== Zymomonas mobilis ZM4 proteome across medium, oxygen and growth phase ==

Zymomonas mobilis is an ethanol-producing alphaproteobacterium studied as a host for turning plant sugars into fuels and chemicals. Strain ZM4 was grown in bioreactors in rich medium with glucose (with yeast extract) either without or with air, or in a defined minimal medium with glucose without air. Cells were collected during growth, when half the glucose remained, and one hour after glucose ran out. Whole-cell proteins were measured by label-free shotgun mass spectrometry.

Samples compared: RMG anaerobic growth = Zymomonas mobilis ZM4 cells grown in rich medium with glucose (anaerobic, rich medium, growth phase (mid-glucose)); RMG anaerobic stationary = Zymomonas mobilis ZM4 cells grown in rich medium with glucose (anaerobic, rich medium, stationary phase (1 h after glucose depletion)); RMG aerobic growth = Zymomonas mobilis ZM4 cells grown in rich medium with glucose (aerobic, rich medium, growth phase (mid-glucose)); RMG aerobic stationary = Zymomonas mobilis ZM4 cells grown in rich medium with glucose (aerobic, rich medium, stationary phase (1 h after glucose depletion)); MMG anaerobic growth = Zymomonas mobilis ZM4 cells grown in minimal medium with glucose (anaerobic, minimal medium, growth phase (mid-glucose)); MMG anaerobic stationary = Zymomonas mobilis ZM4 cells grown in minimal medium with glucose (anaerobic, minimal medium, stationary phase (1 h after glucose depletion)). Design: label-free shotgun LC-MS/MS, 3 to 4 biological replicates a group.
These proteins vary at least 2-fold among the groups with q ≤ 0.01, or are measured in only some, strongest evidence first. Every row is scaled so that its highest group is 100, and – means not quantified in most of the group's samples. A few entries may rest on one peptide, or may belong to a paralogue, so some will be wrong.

id	description	RMG anaerobic growth	RMG anaerobic stationary	RMG aerobic growth	RMG aerobic stationary	MMG anaerobic growth	MMG anaerobic stationary
ZMO0101	NAD-dependent epimerase/dehydratase	<1	–	27	100	<1	<1
ZMO1522	TonB-dependent receptor	11	8	5	4	100	91
ZMO1753	ferredoxin--NADP(+) reductase	4	4	100	81	3	3
ZMO0560	Aminotransferase class I and II	1	<1	–	–	94	100
ZMO1842	FAD:protein FMN transferase	21	12	10	1	100	59
ZMO1207	Nitrilase/cyanide hydratase and apolipoprotein N-acyltransferase	64	45	100	66	4	4
thiC	Phosphomethylpyrimidine synthase	15	25	5	5	88	100
ZMO0188	TonB-dependent siderophore receptor	4	5	9	8	74	100
ZMO1925	Peptidase U32	85	86	13	2	89	100
ZMO0361	Transporter	12	9	5	3	100	92
ZMOp33x022		2	–	52	100	7	7
ZMO1593	Peptidase M61 domain protein	13	11	6	6	100	94
ZMO0912	DUF885 domain-containing protein	16	13	9	8	100	93
ZMO0128	TonB-dependent receptor	19	15	7	4	100	79
ZMO1576	Short-chain dehydrogenase/reductase SDR	8	9	66	100	7	7
ZMO1060	Superoxide dismutase	17	29	68	100	9	10
ZMO0889	Aldose 1-epimerase	27	43	5	2	84	100
ZMO1116	Glutamate synthase, small subunit	27	25	15	11	99	100
ZMO0145	Peptidase M28	24	20	11	11	100	94
ZMO0002	Aminotransferase class I and II	6	5	17	24	87	100
ZMO1732	Alkyl hydroperoxide reductase C	12	12	77	100	16	16
ZMO1261	Extracellular solute-binding protein family 3	5	7	16	26	88	100
ZMO1113	FAD-dependent pyridine nucleotide-disulfide oxidoreductase	19	29	100	100	15	19
phoC	Acid phosphatase	25	20	13	9	100	80
ZMO1570	Formate acetyltransferase	80	73	14	12	92	100
ZMO0427	Cysteine desulfurase	15	16	64	100	21	19
ZMO1291	Peptidase S10 serine carboxypeptidase	22	19	13	10	100	92
ZMO1924		72	67	21	4	84	100
ZMO0113	aminodeoxychorismate synthase	52	53	5	–	78	100
ZMO0001	TonB-dependent receptor plug	3	5	5	4	100	79
ZMO1117	Glutamate synthase [NADPH] large chain	26	23	13	9	96	100
ZMO0286	26 kDa periplasmic immunogenic protein	19	37	68	100	15	13
ZMO0925	Cold-shock DNA-binding domain protein	42	37	10	9	95	100
ZMO0998		16	22	58	100	12	15
ZMO0992	Peptidase S10 serine carboxypeptidase	14	11	14	13	100	93
ZMO1754	Aldehyde Dehydrogenase	13	24	67	100	14	12
ZMO0309	Uncharacterized oxidoreductase YghA	12	22	63	100	39	33
ZMO1026	Uncharacterized protein	100	67	20	6	64	67
ZMO0657	Arginine/ornithine succinyltransferase subunit	26	23	16	13	100	94
ZMO1696	Zinc-type alcohol dehydrogenase-like protein	14	14	26	100	12	9
ZMO1264	Mandelate racemase/muconate lactonizing protein	13	11	9	10	93	100
ZMO0492	Nitrogen regulatory protein P-II	20	19	12	13	77	100
trpR	NAD(P)H dehydrogenase (quinone)	17	24	73	100	27	23
ZMO0508	GCN5-related N-acetyltransferase	75	56	14	5	100	90
ZMO0423	FeS assembly protein SufB	18	18	76	100	21	24
dapE	Succinyl-diaminopimelate desuccinylase	24	21	97	100	21	27
ZMO1000		44	42	23	19	96	100
ZMO0426	SufBD protein	17	16	73	100	25	26
fhs	Formate--tetrahydrofolate ligase	58	57	23	22	92	100
ZMOp33x021		11	11	69	100	24	25
ZMO1410	Bacterioferritin	31	44	83	100	17	19
ZMOp33x023		16	17	69	100	23	19
ZMO0021	4Fe-4S ferredoxin-type domain-containing protein	100	86	25	18	60	59
ZMO1530	KpsF/GutQ family protein	100	50	29	4	73	27
ZMO0425	FeS assembly ATPase SufC	15	16	66	100	20	22
ZMO0693	OsmC family protein	15	23	53	100	19	16
ZMO0748	Cysteine synthase	17	18	48	100	19	15
ZMO1603	Beta-lactamase hydrolase-like protein phosphatase-like domain-containing protein	19	20	71	100	18	18
ZMO0256		17	33	100	99	16	21
ZMO0801	Secretion protein HlyD family protein	57	79	19	11	79	100
ZMO1475	TonB-dependent receptor plug	14	14	33	36	100	95
hpnD	Presqualene diphosphate synthase	93	82	57	23	100	97
ddh	2-hydroxyacid dehydrogenase homolog	19	29	61	100	18	17
ZMO0430	Pyrimidine 5'-nucleotidase	100	85	60	13	83	73
ZMO1685	D-3-phosphoglycerate dehydrogenase	27	28	32	44	100	92
ZMO0443	Ribonucleoside-diphosphate reductase subunit beta	29	24	100	97	22	22
ZMO1287	Glycosyl transferase group 1	100	93	44	18	57	58
ZMO0794	Prolyl oligopeptidase	36	30	22	21	100	95
ZMO1265	Metal-binding protein	4	–	–	–	100	99
ZMO1272	Succinylglutamic semialdehyde dehydrogenase	35	40	22	20	83	100
ZMO1211	Pyridine nucleotide-disulfide oxidoreductase dimerization region	25	24	80	100	25	26
ZMO1578	Short-chain dehydrogenase/reductase SDR	21	21	75	100	17	16
ZMO0493	Glutamine synthetase	44	44	31	28	85	100
ZMO0037	PTS IIA-like nitrogen-regulatory protein PtsN	20	22	61	100	23	23
ZMO1984	Aldo/keto reductase	27	27	87	100	18	16
ZMO0687	Thiamine pyrophosphate protein TPP binding domain protein	100	92	34	26	87	85
ZMO1557		96	83	47	22	95	100
ZMO1776	Aminopeptidase	27	44	83	100	30	30
ZMO0634	Flagellar M-ring protein FliF	64	45	46	19	100	89
ZMO0798	RND efflux system, outer membrane lipoprotein, NodT family	61	67	24	21	80	100
shc	Squalene--hopene cyclase	66	53	46	17	100	98
ZMO0189	L-serine dehydratase	50	51	29	28	87	100
ZMO1025	Anaerobic ribonucleoside-triphosphate reductase	100	89	27	18	77	79
ZMO1872	DUF4230 domain-containing protein	22	18	77	100	23	22
ZMO1334	YceI family protein	22	23	76	100	24	29
ZMO0039		92	79	43	17	100	66
ZMO1861	2-nitropropane dioxygenase NPD	24	28	77	100	29	31
ZMO1140	Acetolactate synthase small subunit	28	32	24	35	82	100
ZMO0543	Aconitate hydratase A	36	36	27	24	86	100
ZMOp33x018		30	19	71	100	36	32
ZMO1813		100	86	41	12	73	73
ZMO1922	Capsule polysaccharide biosynthesis protein	100	80	44	18	85	81
gnl	Gluconolactonase	98	100	24	22	83	85
ZMO0022	Cysteine-rich domain-containing protein	94	100	34	28	51	53
cysH	Phosphoadenosine 5'-phosphosulfate reductase	23	29	70	100	44	31
ZMO1424		35	38	70	100	41	38
ZMO0131	Metallophosphoesterase	50	38	30	21	100	96
ZMO0604	Flagellin domain protein	72	62	37	14	100	60
ZMO1874	BolA family protein	23	26	66	100	18	25
mutM	Formamidopyrimidine-DNA glycosylase	26	20	100	87	43	38
ZMO0208	GCN5-related N-acetyltransferase	16	94	100	82	11	–
ZMO1631	TonB-dependent siderophore receptor	–	–	9	7	11	100
ZMO1684	phosphoserine transaminase	33	29	39	47	100	92
ZMO1186	Lytic transglycosylase catalytic	84	–	71	13	100	–
ZMO0114	Glutamine amidotransferase of anthranilate synthase	63	60	32	26	100	98
ZMO1541	Ferrous iron transport protein B	15	15	88	100	42	50
ZMO0127	S1/P1 nuclease	34	30	26	28	100	78
ZMO0428	FeS assembly SUF system protein	23	23	75	100	25	26
ZMO0918	Catalase	34	51	100	97	32	43
ZMO1039	Ribonucleoside-diphosphate reductase	32	30	96	100	23	24
sacB	Levansucrase	81	100	14	9	66	48
ZMO0753	Glutaredoxin	19	23	51	100	19	23
ZMO1417	DEAD/DEAH box helicase domain protein	68	100	48	34	38	17
ZMO1950	Aminotransferase	27	27	59	100	29	26
cysG	Siroheme synthase	27	32	76	100	44	44
ZMO1373	Uncharacterized protein	22	33	69	100	73	47
leuB	3-isopropylmalate dehydrogenase	79	100	35	39	89	84
ZMO1944	Transcriptional regulator, GntR family with aminotransferase domain	36	36	79	100	24	28
ZMOp33x012		25	25	71	100	38	35
ZMO1945	Phenazine biosynthesis protein PhzF family	18	19	51	100	26	19
ZMO0754	Sterol-binding domain protein	30	25	94	100	40	36
ZMO1969	Sel1 domain protein repeat-containing protein	74	66	100	92	28	22
cysD	Sulfate adenylyltransferase subunit 2	25	31	79	100	40	33
cysJ	Sulfite reductase [NADPH] flavoprotein alpha-component	34	36	81	100	37	38
clpS	ATP-dependent Clp protease adapter protein ClpS	66	68	36	29	100	100
ZMO0247	Heat shock protein HslVU, ATPase subunit HslU	38	39	76	100	31	30
ZMO1462	Thiamine pyrimidine synthase	41	29	52	23	100	90
ZMO1750	Proteinase inhibitor I42 chagasin domain-containing protein	36	66	63	100	27	26
ZMO0004		28	27	94	100	43	42
ZMO0137	Sel1 domain protein repeat-containing protein	67	100	34	21	49	45
ZMO0903		56	77	62	100	36	42
ZMO0694	YfdX protein	33	45	61	100	44	25
ZMO0371	Aspartate racemase	85	100	13	12	34	30
ZMO0429	Iron-sulfur cluster assembly accessory protein	33	29	100	97	31	33
ZMO0847	Carbohydrate-selective porin OprB	58	63	35	27	89	100
ZMO1432	Fusaric acid resistance protein conserved region	100	65	14	14	87	69
ZMO1705	Thioredoxin domain protein	30	41	66	100	42	38
ZMO0874	Hopanoid biosynthesis associated radical SAM protein HpnH	100	94	52	31	73	78
ZMO1622		99	100	59	27	62	59
ZMO0636	Flagellar assembly protein FliH	62	48	38	24	100	93
dxs2	1-deoxy-D-xylulose-5-phosphate synthase 2	100	85	49	26	68	53
ZMO1992	Carboxymethylenebutenolidase	27	35	71	100	37	35
ZMO1715	Biopolymer transport protein ExbD/TolR	39	34	33	35	78	100
ZMO1008	FAD linked oxidase domain protein	31	34	54	66	81	100
ZMO1885	NADH:flavin oxidoreductase/NADH oxidase	31	30	65	100	49	43
uvrA	UvrABC system protein A	29	31	89	100	38	41
ZMO0265	Uncharacterized protein	77	70	100	93	34	14
ZMO1648	Type-5 uracil-DNA glycosylase	39	38	100	84	30	29
ZMO0038		21	33	55	100	35	38
gfo	Glucose--fructose oxidoreductase	91	100	33	31	88	81
hcp	Hydroxylamine reductase	100	90	95	22	43	48
ZMO0740	CsbD family protein	36	42	80	100	33	31
ZMO0631	Sigma54 specific transcriptional regulator, Fis family	75	55	43	23	100	34
ZMO1717	TonB family protein	42	35	35	33	81	100
ZMO0797	Short-chain dehydrogenase/reductase SDR	93	98	41	48	87	100
ZMO1088		100	33	60	24	81	44
ZMO1167	Peptidase S15	44	44	33	32	100	88
flgH	Flagellar L-ring protein	55	34	45	29	100	59
ZMO0085	Methyl-accepting chemotaxis sensory transducer	21	25	80	100	27	23
ZMO0836		42	41	84	100	52	50
ZMO0223	Putative auto-transporter adhesin head GIN domain-containing protein	20	19	20	24	95	100
ZMOp39x018		35	37	43	34	100	95
ZMO1967	beta-lactamase	57	59	37	39	97	100
ZMO0072	NHL repeat-containing protein	52	37	93	86	100	99
ZMOp32x034		76	69	73	35	100	95
ZMO0020	LUD domain-containing protein	100	85	26	19	66	60
ZMO0026	Sel1 domain protein repeat-containing protein	67	67	38	24	100	90
ZMO0122	Uncharacterized protein	28	50	92	100	31	31
ZMO0976	Mutant aldo/keto reductase	36	43	60	100	58	46
ZMO1401	Exodeoxyribonuclease III Xth	38	33	86	100	44	33
folD	Bifunctional protein FolD	46	50	35	32	91	100
ZMO1268	DNA-binding MarR family transcriptional regulator	68	53	46	27	100	78
ZMO1521	Uncharacterized protein	34	32	39	42	91	100
ZMO0435	17 kDa surface antigen	54	56	84	100	40	29
ZMO1388	Glutathione hydrolase proenzyme	37	34	34	40	91	100
ZMO1563	Salt-induced outer membrane protein	49	27	100	78	92	74
ZMOp36x048		32	35	71	100	42	42
ZMO1403	Peptidase M23	65	–	100	31	51	11
ZMO0695	Uncharacterized protein	76	48	37	19	98	100
ZMO0490	Oligopeptidase B	42	38	80	100	69	74
ZMO1849	Alginate export domain-containing protein	–	–	32	100	28	26
ZMO2025	Biopolymer transport protein ExbD/TolR	34	28	32	31	70	100
ZMO1746	Methionine synthase	76	100	52	36	66	62
ZMO1133	Carbonic anhydrase	35	41	84	100	47	53
ZMO1065	Phage shock protein C, PspC	29	30	78	100	34	40
ispH	4-hydroxy-3-methylbut-2-enyl diphosphate reductase	100	86	73	37	90	81
ZMO1993	Alcohol dehydrogenase GroES domain protein	49	47	73	100	46	42
miaB	tRNA-2-methylthio-N(6)-dimethylallyladenosine synthase	98	79	55	21	100	71
ZMO0339	Phosphomannomutase	50	61	91	100	46	49
ZMO0767	Uncharacterized protein	43	36	100	67	67	51
ZMO1007	Uncharacterized protein	30	31	89	100	28	31
rlmN	Dual-specificity RNA methyltransferase RlmN	100	100	72	37	86	80
ZMO1561	Short-chain dehydrogenase/reductase SDR	30	34	83	100	41	44
ZMO1460	3-mercaptopyruvate sulfurtransferase	46	40	44	46	100	96
ZMO0605	Flagellar hook-associated protein 1	79	69	53	33	100	76
ZMO1107	Transcriptional regulator, AsnC family	59	100	43	49	36	38
ZMO0011	RiboL-PSP-HEPN domain-containing protein	74	90	41	30	94	100
ZMO1682	Aminotransferase	82	100	36	34	48	36
ZMO1845	PhnA protein	100	96	45	30	60	56
ZMO1779	Antibiotic biosynthesis monooxygenase	76	94	35	60	83	100
ZMO1317	Thymidylate kinase	78	74	42	28	100	98
ZMO0311		32	40	51	100	43	36
ZMO0989	Heat shock protein Hsp20	70	70	100	84	29	24
ZMO0544	Isocitrate dehydrogenase [NADP]	44	49	45	51	100	93
ZMO1873	Glutaredoxin	31	39	80	100	32	34
ZMO1669		100	93	57	38	86	82
ZMO1859	Carbohydrate-selective porin OprB	32	42	26	25	47	100
ZMO1353	UPF0303 protein ZMO1353	54	65	41	55	81	100
ZMO0674	Cupin domain-containing protein	–	–	61	100	35	28
rimO	Ribosomal protein uS12 methylthiotransferase RimO	100	100	70	40	67	65
ZMO1485	Deoxyguanosinetriphosphate triphosphohydrolase	46	44	84	100	43	42
ZMO1429	RND efflux system, outer membrane lipoprotein, NodT family	100	51	57	35	94	64
ZMO1767	UTP--glucose-1-phosphate uridylyltransferase	41	46	83	100	33	34
ZMO1525	RND efflux system, outer membrane lipoprotein, NodT family	57	42	72	48	96	100
ZMOp33x008		–	–	25	24	100	86
flgI	Flagellar P-ring protein	56	33	48	29	100	76
uvrB	UvrABC system protein B	40	33	86	100	47	43
ZMO1800	Phenazine biosynthesis protein PhzF family	35	33	61	100	49	51
ZMOp32x028		63	51	59	30	100	86
ZMO0637	Flagellum-specific ATP synthase	61	52	55	42	99	100
pdhC	Dihydrolipoyllysine-residue acetyltransferase component of pyruvate dehydrogenase complex	58	63	86	100	47	45
ZMO1788	Uncharacterized protein	37	54	84	100	38	39
ZMO0970	Purine nucleoside permease	74	61	56	42	100	90
ZMO0612	Basal-body rod modification protein FlgD	58	37	41	33	100	72
ZMO0979	TonB-dependent receptor	57	58	45	32	100	83
ZMO1422	Peptidase M16 domain protein	47	47	41	43	98	100
ZMO1698		45	45	81	100	52	54
ZMO0610	Flagellar basal-body rod protein FlgF	40	37	28	25	100	51
ZMO0935	Glutathione S-transferase domain protein	43	60	64	100	46	37
ZMO1396	Uncharacterized protein	90	73	94	100	66	34
tilS	tRNA(Ile)-lysidine synthase	84	100	56	45	40	36
ccmE	Cytochrome c-type biogenesis protein CcmE	–	18	60	100	57	45
ZMO1884		82	75	33	–	95	100
ZMO0722	Endothelin-converting enzyme 1	43	48	83	100	61	67
atpG	ATP synthase gamma chain	81	100	42	44	63	57
ZMO0736	Biotin carboxyl carrier protein of acetyl-CoA carboxylase	30	–	100	96	19	–
ZMO0215	5-formyltetrahydrofolate cyclo-ligase	32	31	93	100	34	34
ZMO1463	TonB-dependent receptor	–	–	40	48	100	87
ZMO0578	Sodium:dicarboxylate symporter	29	22	30	20	100	91
ZMOp33x015		39	42	100	98	55	53
ZMO1097	Thioredoxin	47	50	72	100	36	40
ZMO0656	Phosphoribosyltransferase	71	99	46	40	97	100
ZMO0776	Methyltransferase type 12	91	95	50	40	100	93
ZMO1337	Putative quercetin 2,3-dioxygenase ZMO1337	–	–	69	100	28	–
ZMO0659	HAD-superfamily subfamily IB hydrolase, TIGR01490	71	63	27	–	100	79
ZMOp33x004		43	54	61	100	38	43
ZMOp36x027		37	41	31	27	100	95
ZMO1344	Aldo/keto reductase	38	40	76	100	88	87
ZMO1745	Methionine synthase	92	100	61	39	77	88
ZMO0548	histidine kinase	81	83	33	24	89	100
ZMO1063	Phage shock protein A, PspA	41	40	85	100	39	36
ZMO1694	TonB-dependent receptor	73	84	45	39	93	100
ZMO0756	TPR repeat-containing protein	81	100	55	44	84	78
ZMO0257	Two component transcriptional regulator, winged helix family	60	65	94	100	39	47
ZMO0115	Probable branched-chain-amino-acid aminotransferase	60	67	55	44	100	99
ZMO1711	PurR-regulated permease PerM	59	19	82	100	62	66
ZMO1216	histidine kinase	25	19	94	100	48	61
ZMO1536	ATPase involved in DNA repair	100	71	27	21	68	88
ZMO0868	Hopene-associated glycosyltransferase HpnB	81	74	21	–	100	92
ZMO0916	Heavy metal transport/detoxification protein	39	48	66	100	58	62
pgk	Phosphoglycerate kinase	91	100	46	52	68	68
hslV	ATP-dependent protease subunit HslV	44	46	77	100	39	38
ZMO0910	ABC transporter related protein	100	98	57	34	69	68
ZMO1976	Secreted protein	70	63	42	39	91	100
ZMO1423	Peptidase M16 domain protein	50	50	45	49	98	100
ZMO0787	Glucose-methanol-choline oxidoreductase	46	44	100	83	61	70
proA	Gamma-glutamyl phosphate reductase	66	64	81	100	49	50
smpB	SsrA-binding protein	44	60	81	100	38	44
ZMOp36x025		48	52	60	43	100	97
ZMO1118	Glutathione S-transferase domain protein	49	61	65	100	52	45
ZMO1321		96	100	54	48	72	75
ZMO1921		87	66	76	26	92	100
ZMO1641	DUF4136 domain-containing protein	42	43	70	100	55	61
rnc	Ribonuclease 3	49	50	64	100	38	40
ZMO1389	Cytochrome c biogenesis protein transmembrane region	36	33	69	100	85	93
ZMO1174	Surface antigen (D15)	78	62	70	43	100	89
ZMO1690	Chaperone DnaJ domain protein	57	63	90	100	43	41
ZMO1569	Pyruvate formate-lyase-activating enzyme	84	88	53	35	100	84
sacA	Sucrose-6-phosphate hydrolase	36	51	85	100	45	48
ZMO0221	Transcriptional regulator, CarD family	100	83	64	35	63	44
ZMO1579	Hydrolases of the alpha/beta superfamily K06889	51	46	93	100	50	43
cysI	Sulfite reductase [NADPH] hemoprotein beta-component	47	47	100	77	58	60
glmM	Phosphoglucosamine mutase	94	100	80	45	66	75
ZMO0125	Cys-tRNA(Pro)/Cys-tRNA(Cys) deacylase	77	100	60	89	46	44
ZMO0124	ATPase-like protein	95	100	79	41	73	83
ZMO0739	Antibiotic biosynthesis monooxygenase	61	79	69	100	49	55
ZMO1341	Metalloprotease	42	44	90	100	52	56
ZMO2012	Carrier domain-containing protein	98	96	47	37	94	100
ZMO1468	Uncharacterized protein	91	75	59	43	98	100
ZMO0651	Flagellar hook-associated protein 2	59	43	57	43	100	77
ZMO1127	tRNA-dihydrouridine synthase	100	95	69	43	75	63
ZMO0073	CBS domain containing protein	54	39	87	85	100	100
ZMO1545	Heat shock protein DnaJ domain protein	49	40	100	84	43	34
ZMO0290	DUF445 domain-containing protein	–	–	86	100	24	51
ZMO1164	Phosphate regulon transcriptional regulatory protein PhoB	49	39	84	100	39	37
ZMO1271	uroporphyrinogen-III C-methyltransferase	48	53	100	96	40	47
ZMO1100	Nucleotidyl transferase	78	100	61	68	50	45
ZMO1456	Lysine exporter protein (LYSE/YGGA)	32	23	–	100	46	46
ZMO0894	NERD domain protein	95	100	78	34	47	51
ZMO1919	Thiol-disulfide isomerase	34	28	46	51	96	100
ZMO0947	Glycosyl transferase family 2	83	74	63	40	91	100
clpP	ATP-dependent Clp protease proteolytic subunit	49	49	89	100	59	59
ZMO1812		100	90	64	44	73	79
ZMO1034	Calcium-binding EF-hand-containing protein	58	62	64	100	57	43
hrcA	Heat-inducible transcription repressor HrcA	85	95	100	85	36	48
rnhA	Ribonuclease H	66	58	57	42	96	100
ZMO1355	ABC transporter related protein	100	90	75	47	81	76
ZMO1231	Single-stranded-DNA-specific exonuclease RecJ	100	94	76	40	79	79
ZMO1959	Apolipoprotein A1/A4/E	77	57	55	38	95	100
ZMOp36x018		31	47	81	100	50	43
ZMO1461	Aminoglycoside phosphotransferase	–	–	31	–	100	78
dnaK	Chaperone protein DnaK	73	72	81	100	49	51
ZMO1962	histidine kinase	82	80	46	41	100	82
ZMO1508		88	100	77	67	51	48
ZMO0609	Flagellar basal-body rod protein FlgG	49	41	45	34	100	69
hisD	Histidinol dehydrogenase	67	84	93	100	49	56
ZMO1200	Sugar-phosphate isomerase, RpiB/LacA/LacB family	65	73	47	50	87	100
ZMO1966	DUF4062 domain-containing protein	52	45	79	82	90	100
ZMO0035	Ankyrin	80	98	42	62	100	97
ZMO2014	Uncharacterized protein	79	100	62	49	62	53
trpC	Indole-3-glycerol phosphate synthase	82	100	64	48	79	76
ZMO0572	ABC transporter, conserved site	68	72	95	100	60	49
ZMO1232	Glycosyl transferase group 1	75	77	75	40	79	100
ZMO1439	Nitrilase/cyanide hydratase and apolipoprotein N-acyltransferase	66	76	58	44	100	88
ZMO1540	FeoA family protein	28	32	82	100	60	75
ZMO0921	Uncharacterized protein	53	48	97	100	53	49
ZMO1441	FAD dependent oxidoreductase	48	46	59	93	93	100
tsaD	tRNA N6-adenosine threonylcarbamoyltransferase	100	89	57	43	60	61
ZMO1721	Glyoxalase/bleomycin resistance protein/dioxygenase	42	44	64	100	53	42
ZMO1628	PepSY-associated TM helix domain protein	31	24	60	36	76	100
ZMO1162	histidine kinase	40	45	100	99	44	36
ZMO1890	Mitochondrial processing peptidase-like protein	89	77	66	50	100	97
ZMO1949	Ribosyldihydronicotinamide dehydrogenase (Quinone)	39	33	51	100	28	33
ZMOp39x031		38	45	68	44	93	100
ZMO1871		83	100	67	49	83	79
ZMO1242	Uncharacterized protein ZMO1242	96	100	55	43	79	51
ZMOp32x025		46	45	67	60	98	100
ZMO1544	Cobaltochelatase subunit CobS	53	50	75	100	57	56
ZMO0678	Nitroreductase	–	–	42	100	–	–
ZMO1251	DUF3617 family protein	81	75	46	40	100	92
pdxH	Pyridoxine/pyridoxamine 5'-phosphate oxidase	100	95	45	46	94	97
ZMO1020	ornithine decarboxylase	100	–	40	–	81	–
ZMO1528	Acriflavin resistance protein	51	38	64	53	93	100
ZMOp36x022		45	58	71	100	47	41
ZMO0044	Sel1 domain protein repeat-containing protein	26	–	–	–	100	50
ZMO0994	Late embryogenesis abundant protein	50	39	93	100	48	33
ybeY	Endoribonuclease YbeY	51	47	54	54	100	68
ZMO1497	Amino acid permease-associated region	29	–	–	–	84	100
ZMO1045	Phosphate-selective porin O and P	–	–	100	31	–	–
ZMO0003		44	50	96	95	100	80
secB	Protein-export protein SecB	58	100	35	49	64	82
ZMOp33x026		–	–	78	100	37	26
ZMO1529	Efflux transporter, RND family, MFP subunit	57	46	82	71	94	100
ZMO1681	Uncharacterized transporter ZMO1681	74	100	38	40	38	43
infA	Translation initiation factor IF-1	77	100	69	72	52	49
ZMO1955	malate dehydrogenase (oxaloacetate-decarboxylating)	100	88	53	49	89	86
ZMO2041		47	54	66	100	70	56
ZMO1005	Methyltransferase	100	80	88	50	89	85
dnaA	Chromosomal replication initiator protein DnaA	100	97	62	36	69	65
ZMO1581	Antibiotic biosynthesis monooxygenase	53	58	51	100	49	37
ZMO1203		60	62	50	53	100	87
rpoZ	DNA-directed RNA polymerase subunit omega	77	100	43	44	56	54
ZMO1511	DUF4167 domain-containing protein	95	100	65	48	69	58
ZMO1196	Major facilitator superfamily MFS_1	–	33	44	45	96	100
ZMO0174	SnoaL	43	60	81	100	42	42
ZMO1336	Transcriptional regulator, LysR family	100	91	50	59	49	61
atpH	ATP synthase subunit delta	63	100	32	31	56	51
hemH	Ferrochelatase	55	68	52	47	100	91
ZMOp33x029		71	52	100	81	67	32
ZMO1527	Acriflavin resistance protein	52	38	62	51	100	100
ZMO1979	Chromosome partitioning protein ParA	91	63	70	49	98	100
ZMO0573	Glutaredoxin, GrxB family	63	77	34	38	84	100
ZMO1547	Transcriptional regulator, TetR family	41	60	89	100	37	51
rpoH	RNA polymerase sigma factor RpoH	40	34	85	100	32	33
ZMO0642	Flagellar protein FliL	57	43	49	63	100	84
ZMO1071	MiaB-like tRNA modifying enzyme	100	89	96	49	77	79
ZMO1875	Aldolase	43	54	69	100	40	43
ZMO1391	Diacylglycerol kinase catalytic region	100	88	59	47	84	81
ZMO0043	Nucleoside triphosphate pyrophosphatase	44	40	88	89	100	74
ZMO1728	Uncharacterized protein	43	54	77	95	94	100
rpsQ	Small ribosomal subunit protein uS17	71	100	58	73	40	67
ZMO0563	chorismate mutase	82	46	63	62	100	91
ZMO0031	TonB-dependent receptor	–	37	86	84	100	87
grp	Glutamate uptake regulatory protein	77	100	65	50	94	94
ZMO1961	DUF2336 domain-containing protein	73	86	37	55	100	77
ZMO1465	Serine transporter	60	42	52	46	77	100
ZMO1131	Cyclase/dehydrase	–	44	81	100	37	36
ZMO0786	Membrane bound FAD containing D-sorbitol dehydrogenase	46	55	100	83	69	57
ZMO0744	Transporter	43	–	–	–	100	85
greA	Transcription elongation factor GreA	72	77	90	100	49	53
ZMO0456	Ferredoxin	71	100	59	46	50	56
ZMO0784		61	100	40	44	52	69
ZMOp32x008		48	59	78	100	75	71
ZMO1781	MscS Mechanosensitive ion channel	41	40	83	100	49	62
ZMO0603	Flagellar motor protein MotA	50	45	56	53	100	96
ZMO2017	Capsule biosynthesis phosphatase	79	86	56	47	100	94
ZMO0920	C-type lysozyme inhibitor domain-containing protein	52	49	59	100	58	58
ZMO1822	TonB-dependent siderophore receptor	–	–	49	45	63	100
ZMO1305	BMFP domain-containing protein YqiC	54	44	63	65	100	76
ZMO0013	dITP/XTP pyrophosphatase	87	60	43	39	100	61
ZMO1447	GumN family protein	45	47	85	100	62	69
ZMOp33x002		–	–	58	100	46	48
ZMO1780	Antibiotic biosynthesis monooxygenase	58	76	47	54	91	100
ZMO0133	Sel1 domain protein repeat-containing protein	62	73	40	–	100	67
ZMO1958	Uncharacterized protein	68	52	61	49	100	95
ZMO0675	Transcriptional regulator, LysR family	62	100	47	69	98	93
rplJ	Large ribosomal subunit protein uL10	72	100	41	48	52	55
ZMO1198	5-aminolevulinate synthase	87	62	59	45	100	83
ZMO0972	Hopanoid biosynthesis associated glycosyl transferase protein HpnI	87	79	78	45	100	95
ZMO1680	Extensin family protein	55	47	73	100	59	75
ZMO0242	H+transporting two-sector ATPase delta/epsilon subunit	89	100	44	52	55	64
ZMO1880	Uncharacterized protein	80	44	64	43	100	79
ZMO1700	Uncharacterized protein	100	57	43	–	71	56
ZMO2043		92	50	99	69	100	91
ZMO1554	Ribosomal RNA small subunit methyltransferase E	58	100	46	47	55	57
ZMO1473	Uncharacterized protein	78	82	45	59	100	94
rplR	Large ribosomal subunit protein uL18	63	100	47	52	50	50
rmuC	DNA recombination protein RmuC homolog	91	78	84	46	98	100
ZMO0116	Transcriptional regulator, BadM/Rrf2 family	–	–	47	–	100	98
ZMO0252	Major intrinsic protein	23	27	–	–	98	100
ZMO1298	TonB-dependent receptor plug	–	–	–	–	80	100
ZMO1816	Nif-specific regulatory protein	–	–	–	–	83	100
ZMO1040	TonB-dependent receptor	–	–	–	–	89	100
ZMO1260	TonB-dependent receptor	–	–	–	–	100	85
ZMO0561	TonB-dependent receptor plug	–	–	–	–	100	99

Oxidative-stress defences such as superoxide dismutase and alkyl hydroperoxide reductase C peak in aerated cultures, while formate acetyltransferase, an oxygen-sensitive enzyme of anaerobic metabolism, stays low there. In minimal medium, which lacks yeast extract, proteins for making cofactors and assimilating ammonium rise, including the thiamine biosynthesis enzyme ThiC and both glutamate synthase subunits. Several TonB-dependent receptors also rise in minimal medium.